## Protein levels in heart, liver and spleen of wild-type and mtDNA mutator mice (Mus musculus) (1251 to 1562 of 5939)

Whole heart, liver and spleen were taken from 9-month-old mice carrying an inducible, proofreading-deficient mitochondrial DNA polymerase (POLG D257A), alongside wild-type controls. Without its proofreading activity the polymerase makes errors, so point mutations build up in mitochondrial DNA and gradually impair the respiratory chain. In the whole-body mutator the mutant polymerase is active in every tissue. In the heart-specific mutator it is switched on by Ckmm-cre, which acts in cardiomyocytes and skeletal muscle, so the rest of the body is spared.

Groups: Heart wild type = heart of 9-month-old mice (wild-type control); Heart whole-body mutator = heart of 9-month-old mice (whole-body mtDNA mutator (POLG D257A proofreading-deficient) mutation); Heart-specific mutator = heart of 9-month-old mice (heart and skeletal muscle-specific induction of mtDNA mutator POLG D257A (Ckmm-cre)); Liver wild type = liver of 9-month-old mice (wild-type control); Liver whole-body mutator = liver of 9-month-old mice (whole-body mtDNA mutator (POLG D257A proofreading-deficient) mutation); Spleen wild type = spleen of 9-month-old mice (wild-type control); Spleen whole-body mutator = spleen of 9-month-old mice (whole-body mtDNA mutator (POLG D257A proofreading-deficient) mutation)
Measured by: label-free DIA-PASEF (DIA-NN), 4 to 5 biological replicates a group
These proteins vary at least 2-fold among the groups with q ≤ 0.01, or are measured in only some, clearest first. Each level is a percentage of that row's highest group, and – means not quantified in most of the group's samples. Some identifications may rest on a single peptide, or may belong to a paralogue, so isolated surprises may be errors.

gene	protein_name	Heart wild type	Heart whole-body mutator	Heart-specific mutator	Liver wild type	Liver whole-body mutator	Spleen wild type	Spleen whole-body mutator
Fdx1	Adrenodoxin, mitochondrial	43	47	42	93	100	5	8
Trim54	Tripartite motif-containing protein 54	100	93	99	9	–	–	–
Gnpat	Dihydroxyacetone phosphate acyltransferase	100	83	85	39	36	20	24
Dennd4b	DENN domain-containing protein 4B	42	42	53	14	16	100	73
Gp9	Platelet glycoprotein IX	7	20	7	5	7	50	100
Fignl1	Fidgetin-like protein 1	36	–	44	19	8	48	100
Idi1	Isopentenyl-diphosphate Delta-isomerase 1	10	9	12	57	100	21	25
Hpgd	15-hydroxyprostaglandin dehydrogenase [NAD(+)]	3	4	–	100	72	31	21
Gm17949	Predicted gene, 17949	43	49	42	99	100	18	30
Hnmt	Histamine N-methyltransferase	42	36	44	100	76	19	15
Dnlz	DNL-type zinc finger protein	100	82	99	40	37	17	23
Itgb3	Integrin beta-3	9	20	9	6	14	52	100
Tpm2	Tpm2 protein	23	21	16	7	7	100	66
Emp3	Epithelial membrane protein 3	25	35	27	15	17	100	97
Dnmt1	DNA (cytosine-5)-methyltransferase 1	12	15	13	15	14	57	100
Fhl1	Four and a half LIM domains protein 1	93	100	92	16	24	62	40
Frk	Tyrosine-protein kinase FRK	16	16	12	25	23	100	39
Nherf1	Na(+)/H(+) exchange regulatory cofactor NHE-RF1	5	5	12	100	74	55	40
Dtna	Dystrobrevin alpha	99	96	100	28	28	18	16
Gstm2	Glutathione S-transferase Mu 2	100	82	97	82	87	19	17
Tgfb1i1	Transforming growth factor beta-1-induced transcript 1 protein	36	46	35	17	20	100	78
Hebp1	Heme-binding protein 1	12	15	15	95	100	50	67
Ptbp3	Polypyrimidine tract-binding protein 3	19	21	19	50	58	100	65
Sec16b	Protein transport protein Sec16B	–	–	–	100	71	8	–
Adgrg2	Adhesion G-protein coupled receptor G2	100	97	–	–	–	10	17
Taldo1	Transaldolase	24	26	26	62	60	100	86
Dad1	Dolichyl-diphosphooligosaccharide--protein glycosyltransferase subunit DAD1	18	21	21	100	100	45	39
Cyp4a12a	Cytochrome P450 4A12A	–	–	–	100	29	6	2
Pnpla8	Calcium-independent phospholipase A2-gamma	89	96	94	79	100	20	31
Sfxn2	Sideroflexin-2	–	–	–	78	100	11	21
Mrpl13	Large ribosomal subunit protein uL13m	88	100	94	54	67	18	30
Itga6	Integrin alpha-6	80	100	79	24	18	65	57
Rbm3	RNA-binding protein 3	20	29	22	14	28	95	100
Agpat3	1-acyl-sn-glycerol-3-phosphate acyltransferase gamma	95	100	80	57	81	18	18
Tigar	Fructose-2,6-bisphosphatase TIGAR	94	99	100	28	24	22	20
Epb41l3	Band 4.1-like protein 3	39	38	37	16	23	100	85
Mrpl15	Large ribosomal subunit protein uL15m	83	100	81	47	56	18	27
Fbl	rRNA 2'-O-methyltransferase fibrillarin	19	20	21	59	59	99	100
Ptbp2	Polypyrimidine tract-binding protein 2	97	91	100	62	51	22	15
Ddx39a	ATP-dependent RNA helicase DDX39A	18	16	18	40	44	78	100
Mup20	Major urinary protein 20	7	7	7	100	25	4	2
Gnpnat1	Glucosamine 6-phosphate N-acetyltransferase	11	9	5	97	100	15	18
Hopx	Homeodomain-only protein	100	87	80	12	11	18	12
Timp3	Metalloproteinase inhibitor 3	14	23	12	7	11	68	100
Pex3	Peroxisomal biogenesis factor 3	37	34	40	100	99	17	20
Fkbp2	Peptidyl-prolyl cis-trans isomerase FKBP2	17	25	20	97	100	56	45
Cox15	Heme A synthase COX15	90	100	90	52	61	17	44
Trim23	E3 ubiquitin-protein ligase TRIM23	14	18	17	78	100	50	39
Sgcb	Beta-sarcoglycan	100	94	97	–	–	10	10
Dhrs3	Short-chain dehydrogenase/reductase 3	26	20	27	100	82	22	17
Insr	Insulin receptor	74	91	76	61	100	17	30
Grpel1	GrpE protein homolog 1, mitochondrial	79	100	77	52	66	16	27
Actbl2	Beta-actin-like protein 2	100	87	89	16	18	29	26
Pmpcb	Mitochondrial-processing peptidase subunit beta	80	100	83	44	62	21	28
Nudt3	Diphosphoinositol polyphosphate phosphohydrolase 1	81	100	83	25	21	82	72
Anp32b	Acidic leucine-rich nuclear phosphoprotein 32 family member B	13	19	17	29	28	100	95
Ptpmt1	Phosphatidylglycerophosphatase and protein-tyrosine phosphatase 1	87	85	100	97	96	17	31
Fads2	Acyl-CoA 6-desaturase	–	–	–	83	100	8	7
Mrpl3	Large ribosomal subunit protein uL3m	90	100	87	48	58	18	27
Paox	Peroxisomal N(1)-acetyl-spermine/spermidine oxidase	17	19	17	17	31	94	100
Mapre1	Microtubule-associated protein RP/EB family member 1	41	47	39	23	24	91	100
Cbx5	Chromobox protein homolog 5	21	26	25	22	22	79	100
Trap1	Heat shock protein 75 kDa, mitochondrial	100	88	99	94	98	21	44
Mrpl28	Large ribosomal subunit protein bL28m	79	100	82	44	53	20	28
Adh5	Alcohol dehydrogenase class-3	24	24	21	100	93	20	17
Ctnna2	Catenin alpha-2	100	95	96	47	49	20	15
Nop58	Nucleolar protein 58	20	21	20	52	49	100	94
Guf1	Translation factor Guf1, mitochondrial	87	93	100	38	45	18	26
Abhd5	1-acylglycerol-3-phosphate O-acyltransferase ABHD5	100	72	90	48	46	13	26
Fastkd2	FAST kinase domain-containing protein 2, mitochondrial	79	84	100	39	45	17	26
Pyurf	Protein preY, mitochondrial	78	91	100	21	22	8	11
Zyx	Zyxin	25	36	23	15	17	87	100
Nadsyn1	Glutamine-dependent NAD(+) synthetase	–	28	22	99	100	18	16
Vav1	Proto-oncogene vav	13	14	11	16	23	100	87
Tcap	Telethonin	86	95	100	9	–	–	–
Abca6	ATP-binding cassette sub-family A member 6	17	18	16	100	93	21	10
Sec31a	Protein transport protein Sec31A	27	30	29	100	90	43	40
Pnpo	Pyridoxine-5'-phosphate oxidase	12	20	15	100	97	19	29
Cbfb	Core-binding factor subunit beta	19	22	23	22	23	100	50
Lsr	Lipolysis-stimulated lipoprotein receptor	–	13	–	97	100	7	5
Copg1	Coatomer subunit gamma-1	22	27	25	100	95	53	55
Pecam1	Platelet endothelial cell adhesion molecule	70	100	71	23	27	44	36
Unc93b1	Protein unc-93 homolog B1	15	23	23	33	38	100	55
Znf207	BUB3-interacting and GLEBS motif-containing protein ZNF207	22	22	21	39	36	100	96
Rpa1	Replication protein A 70 kDa DNA-binding subunit	27	21	26	27	29	84	100
Cebpzos	Protein CEBPZOS	76	100	84	17	23	–	17
Basp1	Brain acid soluble protein 1	8	11	10	9	14	100	81
Tmbim6	Bax inhibitor 1	18	18	22	100	76	16	18
Arhgap45	Rho GTPase-activating protein 45	7	14	–	12	14	100	70
Mrpl53	Large ribosomal subunit protein mL53	78	100	80	51	63	18	25
Hddc2	5'-deoxynucleotidase HDDC2	28	43	40	14	29	100	100
Aamdc	Mth938 domain-containing protein	100	98	91	25	18	25	21
Celf2	CUGBP Elav-like family member 2	47	46	43	17	21	100	72
Tmem214	Transmembrane protein 214	26	20	25	100	87	37	39
Mrps30	Large ribosomal subunit protein mL65	86	100	87	47	56	22	27
Cd63	CD63 antigen	33	52	31	14	15	58	100
Asrgl1	Isoaspartyl peptidase/L-asparaginase	100	100	92	30	22	59	56
Lgals8	Galectin-8	28	24	29	100	96	32	39
Mapre3	Microtubule-associated protein RP/EB family member 3	100	80	87	49	46	27	20
Mrpl23	Large ribosomal subunit protein uL23m	66	100	72	51	64	17	26
Mrpl11	Large ribosomal subunit protein uL11m	74	100	65	50	58	18	27
Crlf3	Cytokine receptor-like factor 3	19	17	19	20	17	100	72
Palm	Paralemmin-1	78	100	81	17	16	44	53
Rhog	Rho-related GTP-binding protein RhoG	21	27	20	22	28	100	68
Trim28	Transcription intermediary factor 1-beta	18	21	20	34	36	99	100
Mrpl39	Large ribosomal subunit protein mL39	77	100	82	48	55	20	27
Tmem11	Transmembrane protein 11, mitochondrial	99	100	89	45	57	12	24
Alpl	Alkaline phosphatase, tissue-nonspecific isozyme	100	83	84	16	22	19	40
Klhl17	Kelch-like protein 17	53	100	66	13	16	13	20
Egln1	Egl nine homolog 1	100	86	94	23	26	25	21
Smarcc1	SWI/SNF complex subunit SMARCC1	21	18	16	21	21	66	100
Mcat	Malonyl-CoA-acyl carrier protein transacylase, mitochondrial	91	97	100	52	66	18	27
Cbr2	Carbonyl reductase [NADPH] 2	52	100	52	–	–	14	20
Ptgr2	Prostaglandin reductase 2	93	100	93	58	56	25	22
Ncl	Nucleolin	13	15	14	28	32	67	100
Gphn	Gephyrin	29	28	30	100	67	20	24
Dynlt3	Dynein light chain Tctex-type 3	100	76	89	51	46	15	13
Smim12	Small integral membrane protein 12	96	90	100	36	38	12	19
Mthfd1l	Monofunctional C1-tetrahydrofolate synthase, mitochondrial	10	16	9	10	25	56	100
Mup2	Major urinary protein 2	4	2	8	100	23	4	2
Mrpl58	Large ribosomal subunit protein mL62	73	100	84	50	54	18	22
Lactb	Serine beta-lactamase-like protein LACTB, mitochondrial	43	44	51	100	98	21	25
Oxa1l	Mitochondrial inner membrane protein OXA1L	93	100	92	47	48	19	34
Scpep1	Retinoid-inducible serine carboxypeptidase	13	16	18	69	100	85	47
Nop2	28S rRNA (cytosine-C(5))-methyltransferase	17	16	18	41	38	50	100
Prdx6	Peroxiredoxin-6	44	37	44	100	90	18	24
Mpeg1	Macrophage-expressed gene 1 protein	–	11	12	25	27	100	73
Cstb	Cystatin-B	23	28	23	59	66	100	72
Ube2i	SUMO-conjugating enzyme UBC9	19	20	21	30	35	100	77
Bpnt1	3'(2'),5'-bisphosphate nucleotidase 1	38	40	38	100	93	27	21
Cox17	Cytochrome c oxidase copper chaperone	56	100	58	13	12	10	25
Impa2	Inositol monophosphatase 2	79	100	78	18	29	29	43
Prkar2a	cAMP-dependent protein kinase type II-alpha regulatory subunit	100	88	96	63	55	26	21
Mfge8	Lactadherin	83	83	72	17	17	100	32
Tomm22	Mitochondrial import receptor subunit TOM22 homolog	91	99	100	37	37	19	28
Mrps24	Small ribosomal subunit protein uS3m	91	100	85	65	79	18	29
Plscr1	Phospholipid scramblase 1	100	65	90	13	12	8	10
Mrpl37	Large ribosomal subunit protein mL37	83	100	83	54	59	20	26
Ppp1r3a	Protein phosphatase 1 regulatory subunit 3A	100	82	96	–	15	–	5
Hdlbp	Vigilin	24	24	26	100	96	29	29
Twsg1	Twisted gastrulation protein homolog 1	100	72	77	26	16	15	18
Prodh2	Hydroxyproline dehydrogenase	–	–	–	72	100	–	4
Atl2	Atlastin-2	55	38	45	100	83	20	33
Hykk	Hydroxylysine kinase	5	6	16	93	100	6	6
Phyhd1	Phytanoyl-CoA dioxygenase domain-containing protein 1	68	75	68	100	85	19	22
Nlk	Serine/threonine-protein kinase NLK	100	94	95	36	34	15	17
Dnajc11	DnaJ homolog subfamily C member 11	74	100	87	64	74	16	27
Hras	GTPase HRas	100	96	89	66	61	27	22
Pex1	Peroxisomal ATPase PEX1	30	34	34	100	96	18	19
Amy1	Alpha-amylase 1	40	31	49	100	71	19	12
Dnm1l	Dynamin-1-like protein	99	88	100	41	38	26	30
Mybbp1a	Myb-binding protein 1A	19	17	17	35	35	60	100
Ndufaf6	NADH dehydrogenase (ubiquinone) complex I, assembly factor 6	100	91	97	56	63	18	30
Sting1	Stimulator of interferon genes protein	15	15	15	10	14	100	45
Coro7	Coronin-7	24	27	23	46	57	100	90
Cobll1	Cordon-bleu protein-like 1	66	69	64	89	100	27	16
Ddt	D-dopachrome decarboxylase	19	15	26	100	79	14	8
Mrpl1	Large ribosomal subunit protein uL1m	89	100	86	52	66	23	32
Spryd4	SPRY domain-containing protein 4	89	100	82	52	94	21	29
Serpina7	Thyroxine-binding globulin	36	100	52	27	56	11	25
Srrt	Serrate RNA effector molecule homolog	24	26	27	55	54	100	93
Ptcd3	Small ribosomal subunit protein mS39	86	100	91	65	79	21	39
Cd180	CD180 antigen	–	18	9	13	18	100	56
Rmdn3	Regulator of microtubule dynamics protein 3	23	25	29	100	95	14	22
Ptgs1	Prostaglandin G/H synthase 1	17	20	16	34	56	69	100
Pex26	Peroxisome assembly protein 26	60	50	37	100	94	12	19
Rmnd1	Required for meiotic nuclear division protein 1 homolog	84	100	93	57	64	17	18
Ppbp	Chemokine subfamily B Cys-X-Cys	10	24	9	9	11	88	100
Nudt2	Bis(5'-nucleosyl)-tetraphosphatase [asymmetrical]	97	82	100	43	42	21	21
Tysnd1	Peroxisomal leader peptide-processing protease	–	14	26	100	98	11	10
Tars3	Threonine--tRNA ligase 2, cytoplasmic	100	75	98	42	34	22	45
Dnajc19	Mitochondrial import inner membrane translocase subunit TIM14	83	100	83	45	45	18	28
Cd48	CD48 antigen	91	18	100	3	3	24	16
Grsf1	G-rich sequence factor 1	95	100	100	51	51	19	35
Was	Actin nucleation-promoting factor WAS	10	7	10	10	11	100	64
Pfas	Phosphoribosylformylglycinamidine synthase	22	24	24	36	39	95	100
Kif13b	Kinesin family member 13B	22	22	26	100	86	36	39
Mtx1	Metaxin-1	90	100	88	74	88	20	29
Acy1	Aminoacylase-1	52	38	46	100	98	24	24
Gar1	H/ACA ribonucleoprotein complex subunit 1	20	24	22	64	68	100	90
Pfn1	Profilin-1	22	26	20	36	31	100	64
Cept1	Choline/ethanolaminephosphotransferase 1	15	16	15	81	100	39	39
Atp2a3	Sarcoplasmic/endoplasmic reticulum calcium ATPase 3	17	21	18	14	10	100	77
Eml4	Echinoderm microtubule-associated protein-like 4	16	20	21	40	38	100	50
Tom1l2	TOM1-like protein 2	95	100	88	22	21	30	28
Dhodh	Dihydroorotate dehydrogenase (quinone), mitochondrial	87	100	87	28	42	22	53
Dgat1	Diacylglycerol O-acyltransferase 1	32	35	30	100	76	22	20
Serpinb9	Leukocyte elastase inhibitor	30	36	30	21	22	91	100
Gfus	GDP-L-fucose synthase	27	31	24	100	95	73	65
Nubpl	Iron-sulfur cluster transfer protein NUBPL	100	89	97	56	76	18	23
Antxr2	Anthrax toxin receptor 2	100	79	94	26	18	31	20
Bzw2	eIF5-mimic protein 1	100	92	99	27	22	45	52
Gp5	Platelet glycoprotein V	18	23	13	7	9	67	100
Kcnab2	Voltage-gated potassium channel subunit beta-2	–	–	10	19	11	100	86
Cryzl2	Quinone oxidoreductase-like protein 2	19	24	22	78	100	24	39
Cnn1	Calponin-1	21	24	15	–	6	100	61
Egfr	Epidermal growth factor receptor	40	25	32	100	93	15	8
Actb	Actin, cytoplasmic 1	99	91	100	13	15	38	34
Cwf19l1	CWF19-like protein 1	26	24	21	64	64	100	82
Phka1	Phosphorylase b kinase regulatory subunit alpha, skeletal muscle isoform	88	100	91	52	46	23	14
Tgs1	Trimethylguanosine synthase	100	69	91	8	7	11	12
Hnrnpa3	Heterogeneous nuclear ribonucleoprotein A3	23	27	26	50	56	100	86
Ucp3	Putative mitochondrial transporter UCP3	67	100	61	–	–	–	12
Mndal	Myeloid cell nuclear differentiation antigen-like protein	24	27	27	19	23	100	55
Sts	Steryl-sulfatase	17	24	21	57	100	40	23
Lhpp	Phospholysine phosphohistidine inorganic pyrophosphate phosphatase	26	24	31	52	100	15	14
Rasa3	Ras GTPase-activating protein 3	25	32	23	13	17	100	84
Lss	Lanosterol synthase	–	–	–	66	100	11	16
Slc25a40	Mitochondrial glutathione transporter SLC25A40	84	100	93	36	35	16	29
Clca3a1	Calcium-activated chloride channel regulator 3A-1	–	6	–	8	22	53	100
Derl1	Derlin-1	16	18	18	100	88	29	39
Tmem19	Transmembrane protein 19	–	–	–	100	84	11	10
Mrps35	Small ribosomal subunit protein mS35	100	98	99	58	78	20	35
Hnrnpd	Heterogeneous nuclear ribonucleoprotein D0	24	28	25	42	47	100	81
Scarb1	Scavenger receptor class B member 1	20	19	19	85	100	15	16
Qrsl1	Glutamyl-tRNA(Gln) amidotransferase subunit A, mitochondrial	96	88	100	28	36	21	27
Cndp2	Cytosolic non-specific dipeptidase	23	25	21	43	42	81	100
Cyria	CYFIP-related Rac1 interactor A	17	18	14	18	19	100	67
Oasl1	2'-5'-oligoadenylate synthase-like protein 1	–	–	–	100	93	14	24
Epb41l5	Band 4.1-like protein 5	34	25	31	84	100	5	16
Rdh13	Retinol dehydrogenase 13	82	100	86	45	52	19	28
Mrpl18	Large ribosomal subunit protein uL18m	83	100	81	50	58	21	29
Nop56	Nucleolar protein 56	24	23	21	53	53	100	95
Pabpn1	Polyadenylate-binding protein 2	25	26	27	45	42	92	100
Sp110	Sp110 nuclear body protein	13	13	13	8	13	100	53
Mrps5	Small ribosomal subunit protein uS5m	87	100	90	66	84	21	38
Copz1	Coatomer subunit zeta-1	21	25	29	100	87	82	69
Speg	Striated muscle-specific serine/threonine-protein kinase	100	82	98	27	32	12	16
Pxdn	Peroxidasin homolog	85	53	100	22	23	30	23
Gabarapl1	Gamma-aminobutyric acid receptor-associated protein-like 1	19	19	21	100	93	29	38
Tmem254	Transmembrane protein 254	–	–	–	100	62	15	13
Msh2	DNA mismatch repair protein Msh2	25	19	23	29	29	80	100
Ppib	Peptidyl-prolyl cis-trans isomerase B	23	30	23	100	82	54	51
Ctsg	Cathepsin G	–	–	–	–	4	12	100
Epx	Eosinophil peroxidase	5	–	4	10	7	100	75
Gyg1	Glycogenin-1	86	100	82	15	18	21	25
Cuedc1	CUE domain-containing protein 1	100	75	85	13	–	24	19
Mrpl20	Large ribosomal subunit protein bL20m	67	100	73	47	61	16	24
Gstp1	Glutathione S-transferase P 1	18	17	17	100	56	14	12
Tcof1	Treacle protein	18	18	18	19	21	100	62
Sytl2	Synaptotagmin-like protein 2	100	69	95	17	12	–	–
B2m	Beta-2-microglobulin	23	27	29	65	73	100	74
Mrps10	Small ribosomal subunit protein uS10m	96	100	82	67	84	21	40
G6pdx	Glucose-6-phosphate 1-dehydrogenase X	16	17	17	17	26	78	100
Pdf	Peptide deformylase, mitochondrial	100	100	94	50	58	22	18
H2bu2	H2B.U histone 2	13	12	14	11	10	100	37
Mrps23	Small ribosomal subunit protein mS23	85	100	85	58	70	20	38
Miga2	Mitoguardin 2	72	71	75	100	77	21	23
Rpl38	Large ribosomal subunit protein eL38	27	28	28	100	89	74	97
Naga	Alpha-N-acetylgalactosaminidase	19	22	21	42	65	87	100
Mug1	Murinoglobulin-1	100	47	88	79	65	31	10
Sult2a8	Sulfotransferase 2A8	–	–	2	100	13	2	<1
Bri3bp	BRI3-binding protein	100	85	94	34	29	30	27
Pir	Pirin	45	54	42	93	100	20	22
TCAIM	T-cell activation inhibitor, mitochondrial	75	100	85	46	61	16	18
Col5a3	Collagen type V alpha 3 chain	77	100	84	19	18	20	15
Asb6	Ankyrin repeat and SOCS box protein 6	56	100	78	6	6	5	6
Lsm6	U6 snRNA-associated Sm-like protein LSm6	21	22	24	28	30	100	62
Phldb1	Pleckstrin homology-like domain family B member 1	99	89	100	17	21	32	26
Bin1	Myc box-dependent-interacting protein 1	12	12	13	23	26	100	36
Myo1g	Unconventional myosin-Ig	–	9	11	8	11	100	52
Jpt2	Jupiter microtubule associated homolog 2	11	12	13	43	28	92	100
Mrpl47	Large ribosomal subunit protein uL29m	81	100	80	48	60	19	26
Mrpl45	Large ribosomal subunit protein mL45	83	100	83	49	60	21	25
Cgn	Cingulin	–	–	15	100	80	7	5
Pa2g4	Proliferation-associated protein 2G4	27	26	26	93	82	59	100
Txndc5	Thioredoxin domain-containing protein 5	10	14	12	68	65	100	36
Clic5	Chloride intracellular channel protein 5	89	100	87	13	–	51	29
Set	Protein SET	12	14	15	26	23	95	100
Tbc1d4	TBC1 domain family member 4	91	100	92	21	16	32	38
Lrp1	Prolow-density lipoprotein receptor-related protein 1	25	32	27	94	100	44	43
Acsl6	Long-chain-fatty-acid--CoA ligase 6	100	83	99	65	44	12	13
Mta2	Metastasis-associated protein MTA2	22	22	24	44	47	98	100
Afap1l1	Actin filament-associated protein 1-like 1	100	90	87	–	15	10	20
Mrpl44	Large ribosomal subunit protein mL44	82	100	86	52	65	20	32
Mrpl19	Large ribosomal subunit protein bL19m	77	100	78	49	58	21	32
Sptbn1	Spectrin beta chain, non-erythrocytic 1	89	100	89	26	24	25	22
Supt16h	FACT complex subunit SPT16	23	21	22	33	33	81	100
Clec4f	C-type lectin domain family 4 member F	–	5	6	74	100	4	5
Pik3cd	Phosphatidylinositol 4,5-bisphosphate 3-kinase catalytic subunit delta isoform	19	16	14	25	21	100	91
Sell	L-selectin	–	–	–	7	–	100	32
Thnsl1	Threonine synthase-like 1	81	94	100	28	38	17	30
Jpt1	Jupiter microtubule associated homolog 1	55	80	50	16	11	100	85
Tmem161a	Transmembrane protein 161A	89	77	100	22	28	15	21
Hnrnpk	Heterogeneous nuclear ribonucleoprotein K	27	30	28	50	51	100	87
Lbr	Delta(14)-sterol reductase LBR	23	23	22	16	19	100	65
Cd44	CD44 antigen	7	16	9	15	15	100	84
Rhot2	Mitochondrial Rho GTPase 2	98	86	100	55	59	23	31
Tapbp	Tapasin	16	18	15	40	47	100	68
Psmb10	Proteasome subunit beta type-10	19	26	21	36	39	100	68
Gss	Glutathione synthetase	30	32	32	88	100	24	30
Ociad2	OCIA domain-containing protein 2	31	28	34	100	57	6	6
Msn	Moesin	46	55	47	21	25	100	61
Thbd	Thrombomodulin	100	86	90	12	20	77	63
Arl6ip1	ADP-ribosylation factor-like protein 6-interacting protein 1	21	20	19	100	92	51	51
Glo1	Lactoylglutathione lyase	30	28	35	100	85	18	20
Pf4	Platelet factor 4	8	24	8	8	10	66	100
Fhod3	FH1/FH2 domain-containing protein 3	97	100	97	–	–	10	–
Renbp	N-acylglucosamine 2-epimerase	19	29	17	37	63	100	95
Poldip2	Polymerase delta-interacting protein 2	63	73	65	76	100	19	34
Myo6	Unconventional myosin-VI	28	27	28	100	81	25	25
Dhx15	ATP-dependent RNA helicase DHX15	25	27	26	55	55	100	98
Isoc2b	Isochorismatase domain-containing protein 2B	30	34	40	81	100	16	19
Plekho2	Pleckstrin homology domain-containing family O member 2	16	21	17	19	21	100	93
Gltp	Glycolipid transfer protein	19	24	19	15	19	100	63
Slc16a1	Monocarboxylate transporter 1	100	97	90	33	43	22	33
Chchd1	Small ribosomal subunit protein mS37	97	100	94	61	74	18	30
Niban1	Protein Niban 1	29	36	28	23	32	100	86
Bub3	Mitotic checkpoint protein BUB3	28	25	24	47	51	100	89
Mrps9	Small ribosomal subunit protein uS9m	95	100	93	65	79	21	40
Vwf	von Willebrand factor	25	64	26	15	20	70	100
Mrps7	Small ribosomal subunit protein uS7m	92	100	94	58	74	21	35